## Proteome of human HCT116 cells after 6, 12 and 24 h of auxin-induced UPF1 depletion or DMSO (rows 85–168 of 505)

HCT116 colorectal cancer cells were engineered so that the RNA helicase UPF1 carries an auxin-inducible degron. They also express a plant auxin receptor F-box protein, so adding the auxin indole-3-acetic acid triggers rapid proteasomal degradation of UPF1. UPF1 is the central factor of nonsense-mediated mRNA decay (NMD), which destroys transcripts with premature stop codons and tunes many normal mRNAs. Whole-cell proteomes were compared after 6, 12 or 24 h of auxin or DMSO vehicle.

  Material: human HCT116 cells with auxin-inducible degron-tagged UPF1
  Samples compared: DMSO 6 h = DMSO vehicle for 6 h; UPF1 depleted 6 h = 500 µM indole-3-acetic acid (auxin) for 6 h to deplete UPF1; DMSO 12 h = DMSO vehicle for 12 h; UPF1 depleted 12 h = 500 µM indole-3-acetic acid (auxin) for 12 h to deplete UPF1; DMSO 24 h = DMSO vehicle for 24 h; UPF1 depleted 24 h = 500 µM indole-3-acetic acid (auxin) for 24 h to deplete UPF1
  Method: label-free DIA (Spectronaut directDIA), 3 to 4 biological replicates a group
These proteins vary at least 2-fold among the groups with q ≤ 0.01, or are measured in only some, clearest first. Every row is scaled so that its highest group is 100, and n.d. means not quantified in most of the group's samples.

gene,protein_name,DMSO 6 h,UPF1 depleted 6 h,DMSO 12 h,UPF1 depleted 12 h,DMSO 24 h,UPF1 depleted 24 h
SORL1,Sortilin-related receptor,95,75,75,54,100,34
ESCO2,N-acetyltransferase ESCO2,87,76,88,60,100,24
ABCA7,Phospholipid-transporting ATPase ABCA7,43,53,22,66,49,100
LAMB2,Laminin subunit beta-2,35,41,33,46,38,100
MAP1LC3B2,Microtubule-associated protein 1 light chain 3 beta 2,39,45,41,70,39,100
ULBP3,UL16-binding protein 3,37,46,34,59,38,100
UBE2J2,Ubiquitin-conjugating enzyme E2 J2,100,98,86,65,96,27
CYB561,Transmembrane ascorbate-dependent reductase CYB561,32,40,32,60,30,100
NAXD,ATP-dependent (S)-NAD(P)H-hydrate dehydratase,36,44,40,67,39,100
ADGRG1,Adhesion G-protein coupled receptor G1,28,42,37,59,53,100
ITPKC,Inositol-trisphosphate 3-kinase C,29,41,38,62,34,100
SUGP2,SURP and G-patch domain-containing protein 2,44,64,43,78,49,100
MID1IP1,Mid1-interacting protein 1,32,39,39,82,42,100
EXO1,Exonuclease 1,100,73,88,51,75,28
ZSWIM8,Zinc finger SWIM domain-containing protein 8,34,45,45,75,40,100
ABHD5,1-acylglycerol-3-phosphate O-acyltransferase ABHD5,36,36,51,55,48,100
CCDC134,Coiled-coil domain-containing protein 134,46,58,39,65,48,100
PMAIP1,Phorbol-12-myristate-13-acetate-induced protein 1,70,100,42,80,33,69
SLC25A38,Mitochondrial glycine transporter,37,59,27,71,34,100
MKRN3,E3 ubiquitin-protein ligase makorin-3,26,31,21,63,23,100
ANLN,Anillin,97,100,88,78,73,40
VWDE,von Willebrand factor D and EGF domain-containing protein,35,42,30,46,37,100
WNT16,Protein Wnt-16,87,100,73,58,94,37
MLXIPL,Carbohydrate-responsive element-binding protein,32,36,36,67,31,100
ZFP36,mRNA decay activator protein ZFP36,52,100,38,78,26,84
MST1R,Macrophage-stimulating protein receptor,40,49,40,68,42,100
PI4K2A,Phosphatidylinositol 4-kinase type 2-alpha,44,54,44,68,47,100
ANKMY2,Ankyrin repeat and MYND domain-containing protein 2,84,82,100,81,84,37
SMIM7,Small integral membrane protein 7,36,36,27,46,33,100
LRR1,Leucine-rich repeat protein 1,100,86,80,48,70,34
BTN2A1,Butyrophilin subfamily 2 member A1,26,34,26,43,28,100
PRNP,Major prion protein,43,57,41,75,45,100
OBI1,ORC ubiquitin ligase 1,100,86,86,53,77,32
GPT2,Alanine aminotransferase 2,47,51,40,58,49,100
NIBAN1,Protein Niban 1,39,41,54,61,44,100
CDKN2B,Cyclin-dependent kinase 4 inhibitor B,28,32,32,58,29,100
FBXL6,F-box/LRR-repeat protein 6,100,94,84,59,98,35
PKMYT1,Membrane-associated tyrosine- and threonine-specific cdc2-inhibitory kinase,99,100,93,69,94,36
MELK,Maternal embryonic leucine zipper kinase,86,86,100,67,84,30
PDK3,"[Pyruvate dehydrogenase (acetyl-transferring)] kinase isozyme 3, mitochondrial",87,79,71,57,100,36
TACSTD2,Tumor-associated calcium signal transducer 2,64,69,56,67,37,100
LZTR1,Leucine-zipper-like transcriptional regulator 1,38,46,44,83,42,100
CCN2,CCN family member 2,100,68,42,28,30,25
TMBIM1,Protein lifeguard 3,44,49,42,61,45,100
HELLS,Lymphoid-specific helicase,100,98,95,73,89,45
PLK1,Serine/threonine-protein kinase PLK1,100,95,95,64,97,43
CASP8,Caspase-8,44,47,60,76,49,100
LAMA5,Laminin subunit alpha-5,52,78,45,92,49,100
CLDN4,Claudin-4,32,32,28,58,29,100
NCOR1,Nuclear receptor corepressor 1,43,58,34,76,30,100
GABARAPL1,Gamma-aminobutyric acid receptor-associated protein-like 1,31,48,34,100,31,89
CPA4,Carboxypeptidase A4,53,63,44,52,47,100
NCAPD3,Condensin-2 complex subunit D3,99,100,93,73,84,44
TRIB1,Tribbles homolog 1,100,75,66,59,30,45
TMEM41B,Transmembrane protein 41B,50,48,41,61,43,100
ERN1,Serine/threonine-protein kinase/endoribonuclease IRE1,44,65,38,63,43,100
ASNS,Asparagine synthetase [glutamine-hydrolyzing],45,47,63,75,51,100
ITFG2,KICSTOR complex protein ITFG2,39,51,37,93,34,100
DNMT1,DNA (cytosine-5)-methyltransferase 1,100,97,91,77,84,47
CDCA7L,Cell division cycle-associated 7-like protein,90,80,78,66,100,42
KIAA1217,Sickle tail protein homolog,40,41,47,63,44,100
ABHD2,Monoacylglycerol lipase ABHD2,51,71,33,60,25,100
PEA15,Astrocytic phosphoprotein PEA-15,40,46,57,78,51,100
A0A6Q8PHD2,Interferon-related developmental regulator 1,40,77,41,100,34,90
LAMC2,Laminin subunit gamma-2,39,39,38,46,38,100
FOSB,Protein FosB,75,100,35,45,33,48
RECQL4,ATP-dependent DNA helicase Q4,97,100,88,75,90,41
SP140L,Nuclear body protein SP140-like protein,39,56,34,63,41,100
SLC12A2,Solute carrier family 12 member 2,82,73,85,76,100,46
LRIG2,Leucine-rich repeats and immunoglobulin-like domains protein 2,21,44,28,58,25,100
ENGASE,Cytosolic endo-beta-N-acetylglucosaminidase,43,56,47,91,40,100
MSMO1,Methylsterol monooxygenase 1,41,40,34,58,40,100
BMP2K,BMP-2-inducible protein kinase,100,93,81,67,77,44
TNFRSF10B,Tumor necrosis factor receptor superfamily member 10B,49,61,46,79,45,100
GOSR2,Golgi SNAP receptor complex member 2,46,54,41,65,46,100
VHL,von Hippel-Lindau disease tumor suppressor,95,83,100,83,84,32
SDSL,Serine dehydratase-like,44,44,70,77,56,100
RAI1,Retinoic acid-induced protein 1,97,89,85,69,100,43
ABHD3,Phospholipase ABHD3,61,67,40,81,36,100
OS9,Protein OS-9,55,60,48,66,56,100
FBXO44,F-box only protein 44,32,38,38,100,33,100
WDR76,WD repeat-containing protein 76,100,89,82,55,98,38
DNAJB1,DnaJ homolog subfamily B member 1,50,58,60,87,55,100
SREBF2,Sterol regulatory element-binding protein 2,46,59,31,75,33,100